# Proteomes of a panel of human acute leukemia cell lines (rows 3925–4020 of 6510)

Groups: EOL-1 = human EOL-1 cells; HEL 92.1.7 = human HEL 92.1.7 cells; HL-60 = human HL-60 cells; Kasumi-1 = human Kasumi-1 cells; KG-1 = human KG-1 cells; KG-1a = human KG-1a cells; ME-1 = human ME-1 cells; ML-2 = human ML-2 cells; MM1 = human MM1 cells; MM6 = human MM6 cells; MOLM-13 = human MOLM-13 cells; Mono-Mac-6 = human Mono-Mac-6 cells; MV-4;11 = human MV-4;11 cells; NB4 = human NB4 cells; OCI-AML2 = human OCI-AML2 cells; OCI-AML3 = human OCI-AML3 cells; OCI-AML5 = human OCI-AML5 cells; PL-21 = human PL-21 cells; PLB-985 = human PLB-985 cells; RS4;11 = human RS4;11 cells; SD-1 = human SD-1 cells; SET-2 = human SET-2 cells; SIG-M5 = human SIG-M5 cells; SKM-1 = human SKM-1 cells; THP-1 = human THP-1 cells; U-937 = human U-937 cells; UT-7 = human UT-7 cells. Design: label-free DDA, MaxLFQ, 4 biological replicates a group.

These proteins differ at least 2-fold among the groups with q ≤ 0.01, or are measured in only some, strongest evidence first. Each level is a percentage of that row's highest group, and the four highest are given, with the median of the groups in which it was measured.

| gene | description | levels |
| --- | --- | --- |
| PFDN2 | Prefoldin subunit 2 | PL-21 (100), SKM-1 (95), MM6 (82), SET-2 (82), median of 27 (58) |
| TARS2 | Threonine--tRNA ligase, mitochondrial | SIG-M5 (100), HL-60 (87), SKM-1 (81), PLB-985 (75), median of 27 (57) |
| WDR36 | WD repeat-containing protein 36 | HEL 92.1.7 (100), ME-1 (95), HL-60 (94), SIG-M5 (92), median of 27 (76) |
| WDR77 | Methylosome protein WDR77 | HL-60 (100), SD-1 (82), PLB-985 (79), KG-1a (77), median of 27 (61) |
| RELCH | RAB11-binding protein RELCH | MM6 (100), ME-1 (91), Mono-Mac-6 (78), NB4 (68), median of 25 (44) |
| SOWAHD | Ankyrin repeat domain-containing protein SOWAHD | SKM-1 (100), MM1 (90), PL-21 (88), U-937 (74), median of 18 (50) |
| EEF1E1 | Eukaryotic translation elongation factor 1 epsilon-1 | HL-60 (100), SKM-1 (99), ME-1 (81), MOLM-13 (80), median of 27 (56) |
| RPL27 | Large ribosomal subunit protein eL27 | SD-1 (100), U-937 (72), HEL 92.1.7 (71), MV-4;11 (63), median of 27 (53) |
| EMC7 | Endoplasmic reticulum membrane protein complex subunit 7 | HL-60 (100), MM6 (94), Mono-Mac-6 (79), ML-2 (78), median of 27 (58) |
| MKNK1 | MAP kinase-interacting serine/threonine-protein kinase 1 | OCI-AML5 (100), SET-2 (97), HEL 92.1.7 (88), MOLM-13 (60), median of 25 (34) |
| PPM1A | Protein phosphatase 1A | KG-1a (100), SD-1 (85), SET-2 (81), ME-1 (79), median of 27 (60) |
| RMND5A | E3 ubiquitin-protein transferase RMND5A | MM6 (100), KG-1 (94), MOLM-13 (91), SET-2 (89), median of 27 (63) |
| PSME3 | Proteasome activator complex subunit 3 | SKM-1 (100), SD-1 (94), SIG-M5 (79), PLB-985 (76), median of 27 (59) |
| FUBP1 | Far upstream element-binding protein 1 | SET-2 (100), NB4 (87), OCI-AML2 (82), KG-1a (81), median of 27 (60) |
| MRPS34 | Small ribosomal subunit protein mS34 | HL-60 (100), ME-1 (92), PLB-985 (85), SD-1 (74), median of 27 (58) |
| PDIA3 | Protein disulfide-isomerase A3 | THP-1 (100), PLB-985 (97), SET-2 (95), NB4 (92), median of 27 (71) |
| WBP11 | WW domain-binding protein 11 | UT-7 (100), PL-21 (98), SIG-M5 (92), ME-1 (89), median of 27 (68) |
| UBR2 | E3 ubiquitin-protein ligase UBR2 | MOLM-13 (100), SKM-1 (74), MM6 (68), KG-1 (66), median of 27 (48) |
| QRSL1 | Glutamyl-tRNA(Gln) amidotransferase subunit A, mitochondrial | HL-60 (100), SD-1 (65), MM6 (62), THP-1 (60), median of 27 (42) |
| ATXN2L | Ataxin-2-like protein | SD-1 (100), RS4;11 (96), UT-7 (94), PL-21 (85), median of 27 (73) |
| VBP1 | Prefoldin subunit 3 | PL-21 (100), SET-2 (93), UT-7 (91), SKM-1 (87), median of 27 (64) |
| VRK3 | Serine/threonine-protein kinase VRK3 | HL-60 (100), MV-4;11 (73), PL-21 (66), Mono-Mac-6 (65), median of 27 (52) |
| DNM1L | Dynamin-1-like protein | PL-21 (100), SIG-M5 (99), HEL 92.1.7 (84), ME-1 (81), median of 27 (60) |
| CACYBP | Calcyclin-binding protein | UT-7 (100), SKM-1 (93), SIG-M5 (89), KG-1 (82), median of 27 (62) |
| ACBD3 | Golgi resident protein GCP60 | OCI-AML2 (100), Mono-Mac-6 (80), THP-1 (74), ML-2 (73), median of 27 (59) |
| OSBP | Oxysterol-binding protein 1 | KG-1a (100), ME-1 (69), MV-4;11 (68), MOLM-13 (67), median of 27 (56) |
| NEDD1 | Protein NEDD1 | ML-2 (100), OCI-AML5 (89), OCI-AML2 (84), NB4 (84), median of 25 (54) |
| ADGRL2 | Adhesion G protein-coupled receptor L2 | MM6 (100), Mono-Mac-6 (80), MM1 (29), THP-1 (22), median of 5 (29) |
| CCDC91 | Coiled-coil domain-containing protein 91 | NB4 (100), PL-21 (85), ML-2 (61), HEL 92.1.7 (57), median of 26 (30) |
| EIF4G2 | Eukaryotic translation initiation factor 4 gamma 2 | THP-1 (100), MM6 (91), RS4;11 (89), UT-7 (86), median of 27 (63) |
| LDLR | Low-density lipoprotein receptor | MOLM-13 (100), MV-4;11 (67), ML-2 (42), RS4;11 (35), median of 20 (22) |
| ACP2 | Lysosomal acid phosphatase | SET-2 (100), MM6 (100), Mono-Mac-6 (97), ME-1 (96), median of 22 (72) |
| OGFOD1 | Prolyl 3-hydroxylase OGFOD1 | RS4;11 (100), HL-60 (99), SKM-1 (97), NB4 (97), median of 27 (67) |
| BCL2 | Apoptosis regulator Bcl-2 | ME-1 (100), OCI-AML2 (48), OCI-AML3 (46), RS4;11 (44), median of 20 (29) |
| AKAP8 | A-kinase anchor protein 8 | OCI-AML5 (100), KG-1a (79), OCI-AML2 (76), PLB-985 (74), median of 27 (55) |
| HNRNPAB | Heterogeneous nuclear ribonucleoprotein A/B | UT-7 (100), PLB-985 (85), SIG-M5 (84), SKM-1 (80), median of 27 (60) |
| AKAP1 | A-kinase anchor protein 1, mitochondrial | THP-1 (100), RS4;11 (91), UT-7 (87), PLB-985 (85), median of 27 (69) |
| POM121C | Nuclear envelope pore membrane protein POM 121C | OCI-AML3 (100), NB4 (92), UT-7 (85), OCI-AML5 (79), median of 27 (52) |
| VRK1 | Serine/threonine-protein kinase VRK1 | KG-1a (100), RS4;11 (96), Kasumi-1 (95), PLB-985 (88), median of 27 (68) |
| CEP55 | Centrosomal protein of 55 kDa | ML-2 (100), U-937 (69), RS4;11 (61), MM6 (59), median of 26 (44) |
| TYW1/TYW1B | S-adenosyl-L-methionine-dependent tRNA 4-demethylwyosine synthase TYW1 | MM6 (100), NB4 (94), HL-60 (91), U-937 (70), median of 26 (45) |
| TAF12 | Transcription initiation factor TFIID subunit 12 | SKM-1 (100), MM6 (86), Mono-Mac-6 (70), THP-1 (68), median of 26 (49) |
| STRN3 | Striatin-3 | SET-2 (100), HEL 92.1.7 (87), THP-1 (72), ME-1 (71), median of 26 (52) |
| ABRAXAS2 | BRISC complex subunit Abraxas 2 | Mono-Mac-6 (100), ME-1 (93), SIG-M5 (89), Kasumi-1 (88), median of 27 (67) |
| AIDA | Axin interactor, dorsalization-associated protein | SET-2 (100), OCI-AML3 (74), SKM-1 (70), U-937 (66), median of 26 (51) |
| SDE2 | Splicing regulator SDE2 | KG-1a (100), KG-1 (90), SIG-M5 (86), NB4 (80), median of 27 (60) |
| EMD | Emerin | U-937 (100), SIG-M5 (97), Mono-Mac-6 (94), MM1 (92), median of 27 (73) |
| ILF2 | Interleukin enhancer-binding factor 2 | UT-7 (100), HEL 92.1.7 (81), NB4 (76), EOL-1 (74), median of 27 (57) |
| BID | BH3-interacting domain death agonist | SKM-1 (100), OCI-AML3 (96), OCI-AML5 (94), SD-1 (92), median of 27 (62) |
| GEMIN8 | Gem-associated protein 8 | PL-21 (100), SIG-M5 (87), RS4;11 (87), KG-1 (79), median of 27 (54) |
| GRB10 | Growth factor receptor-bound protein 10 | SET-2 (100), U-937 (92), OCI-AML5 (69), UT-7 (65), median of 17 (31) |
| EXOSC2 | Exosome complex component RRP4 | KG-1 (100), OCI-AML5 (96), SD-1 (85), SIG-M5 (85), median of 27 (69) |
| UBE2G2 | Ubiquitin-conjugating enzyme E2 G2 | HEL 92.1.7 (100), UT-7 (95), Mono-Mac-6 (90), PLB-985 (89), median of 27 (65) |
| PES1 | Pescadillo homolog | HL-60 (100), SD-1 (96), PLB-985 (92), KG-1 (92), median of 27 (68) |
| SMAD4 | Mothers against decapentaplegic homolog 4 | RS4;11 (100), MM1 (100), PLB-985 (87), HEL 92.1.7 (84), median of 27 (65) |
| XAB2 | Pre-mRNA-splicing factor SYF1 | THP-1 (100), NB4 (97), UT-7 (73), PLB-985 (69), median of 27 (61) |
| UTP25 | U3 small nucleolar RNA-associated protein 25 homolog | SKM-1 (100), OCI-AML2 (88), SIG-M5 (85), ME-1 (80), median of 27 (62) |
| SIRPB1 | Signal-regulatory protein beta-1 | THP-1 (100), OCI-AML3 (80), OCI-AML2 (68), NB4 (47), median of 10 (40) |
| IRF3 | Interferon regulatory factor 3 | MV-4;11 (100), MOLM-13 (67), U-937 (57), Mono-Mac-6 (55), median of 27 (46) |
| MRPL21 | Large ribosomal subunit protein bL21m | MV-4;11 (100), SIG-M5 (88), HL-60 (84), PLB-985 (77), median of 22 (43) |
| WRN | Bifunctional 3'-5' exonuclease/ATP-dependent helicase WRN | OCI-AML3 (100), RS4;11 (74), HL-60 (72), SET-2 (67), median of 27 (45) |
| CAVIN2 | Caveolae-associated protein 2 | HEL 92.1.7 (100), SET-2 (72), KG-1a (58), PLB-985 (27), median of 12 (20) |
| MCMBP | Mini-chromosome maintenance complex-binding protein | OCI-AML5 (100), SKM-1 (100), EOL-1 (100), THP-1 (99), median of 27 (78) |
| CLTC | Clathrin heavy chain 1 | Mono-Mac-6 (100), MM6 (85), THP-1 (75), PL-21 (69), median of 27 (59) |
| AVL9 | Late secretory pathway protein AVL9 homolog | PL-21 (100), MM1 (96), EOL-1 (61), ME-1 (57), median of 26 (40) |
| AFG2B | ATPase family gene 2 protein homolog B | OCI-AML2 (100), HL-60 (94), NB4 (92), EOL-1 (92), median of 27 (75) |
| UTP11 | Probable U3 small nucleolar RNA-associated protein 11 | PLB-985 (100), HEL 92.1.7 (82), HL-60 (76), U-937 (73), median of 27 (56) |
| EXOSC8 | Exosome complex component RRP43 | SKM-1 (100), RS4;11 (91), SD-1 (87), SIG-M5 (86), median of 27 (71) |
| PARP2 | Poly [ADP-ribose] polymerase 2 | HL-60 (100), RS4;11 (95), KG-1 (93), KG-1a (91), median of 27 (52) |
| NOP9 | Nucleolar protein 9 | SD-1 (100), Kasumi-1 (90), HL-60 (83), ME-1 (76), median of 27 (59) |
| MTMR14 | Phosphatidylinositol-3,5-bisphosphate 3-phosphatase MTMR14 | SKM-1 (100), MOLM-13 (83), Mono-Mac-6 (83), U-937 (81), median of 26 (63) |
| RBBP4 | Histone-binding protein RBBP4 | THP-1 (100), U-937 (94), RS4;11 (87), KG-1a (87), median of 27 (69) |
| JAK2 | Tyrosine-protein kinase JAK2 | HEL 92.1.7 (100), UT-7 (50), SET-2 (48), MM1 (13), median of 11 (12) |
| RBM27 | RNA-binding protein 27 | UT-7 (100), SIG-M5 (97), SKM-1 (94), HEL 92.1.7 (94), median of 27 (68) |
| ZBTB7A | Zinc finger and BTB domain-containing protein 7A | MV-4;11 (100), MOLM-13 (89), EOL-1 (75), MM6 (74), median of 26 (51) |
| SLC25A29 | Mitochondrial basic amino acids transporter | UT-7 (100), ME-1 (100), Kasumi-1 (75), KG-1 (75), median of 21 (30) |
| TAB1 | TGF-beta-activated kinase 1 and MAP3K7-binding protein 1 | KG-1a (100), UT-7 (92), MM1 (87), PL-21 (84), median of 27 (65) |
| DAZAP1 | DAZ-associated protein 1 | EOL-1 (100), HEL 92.1.7 (95), MOLM-13 (94), RS4;11 (89), median of 27 (68) |
| RPUSD2 | Pseudouridylate synthase RPUSD2 | HEL 92.1.7 (100), SET-2 (97), U-937 (93), RS4;11 (87), median of 27 (66) |
| CKAP2L | Cytoskeleton-associated protein 2-like | HEL 92.1.7 (100), SET-2 (76), KG-1a (51), U-937 (51), median of 22 (30) |
| TXNRD1 | Thioredoxin reductase 1, cytoplasmic | SIG-M5 (100), ML-2 (99), PL-21 (99), U-937 (85), median of 27 (55) |
| TTC5 | Tetratricopeptide repeat protein 5 | THP-1 (100), SET-2 (96), HL-60 (85), ML-2 (70), median of 27 (50) |
| TRIM26 | Tripartite motif-containing protein 26 | SD-1 (100), KG-1 (99), RS4;11 (97), UT-7 (89), median of 27 (55) |
| TIFA | TRAF-interacting protein with FHA domain-containing protein A | SD-1 (100), RS4;11 (56), MM1 (32), SKM-1 (29), median of 14 (15) |
| DPM1 | Dolichol-phosphate mannosyltransferase subunit 1 | MM1 (100), HL-60 (92), ML-2 (91), MV-4;11 (77), median of 27 (59) |
| SLC25A13 | Electrogenic aspartate/glutamate antiporter SLC25A13, mitochondrial | SKM-1 (100), NB4 (99), U-937 (89), OCI-AML3 (89), median of 27 (65) |
| ACTR2 | Actin-related protein 2 | Mono-Mac-6 (100), MM1 (99), OCI-AML2 (92), SKM-1 (92), median of 27 (72) |
| HYPK | Huntingtin-interacting protein K | U-937 (100), Mono-Mac-6 (92), SET-2 (85), RS4;11 (80), median of 27 (60) |
| IFITM2 | Interferon-induced transmembrane protein 2 | KG-1 (100), RS4;11 (98), KG-1a (66), OCI-AML5 (54), median of 8 (38) |
| DCUN1D1 | DCN1-like protein 1 | HEL 92.1.7 (100), MM1 (98), OCI-AML2 (80), SD-1 (78), median of 27 (58) |
| MYLK | Myosin light chain kinase, smooth muscle | HEL 92.1.7 (100), Kasumi-1 (41), MOLM-13 (41), KG-1a (40), median of 23 (24) |
| WDR75 | WD repeat-containing protein 75 | U-937 (100), HL-60 (92), PLB-985 (89), SIG-M5 (89), median of 27 (58) |
| EXOSC6 | Exosome complex component MTR3 | OCI-AML2 (100), OCI-AML5 (99), KG-1 (96), KG-1a (93), median of 27 (71) |
| ITGAV | Integrin alpha-V | HEL 92.1.7 (100), KG-1a (34), SD-1 (27), PL-21 (17), median of 11 (15) |
| RAD21 | Double-strand-break repair protein rad21 homolog | RS4;11 (100), ML-2 (98), ME-1 (91), PL-21 (91), median of 27 (73) |
| METTL5 | rRNA N(6)-adenosine-methyltransferase METTL5 | HEL 92.1.7 (100), U-937 (82), SKM-1 (63), HL-60 (63), median of 24 (43) |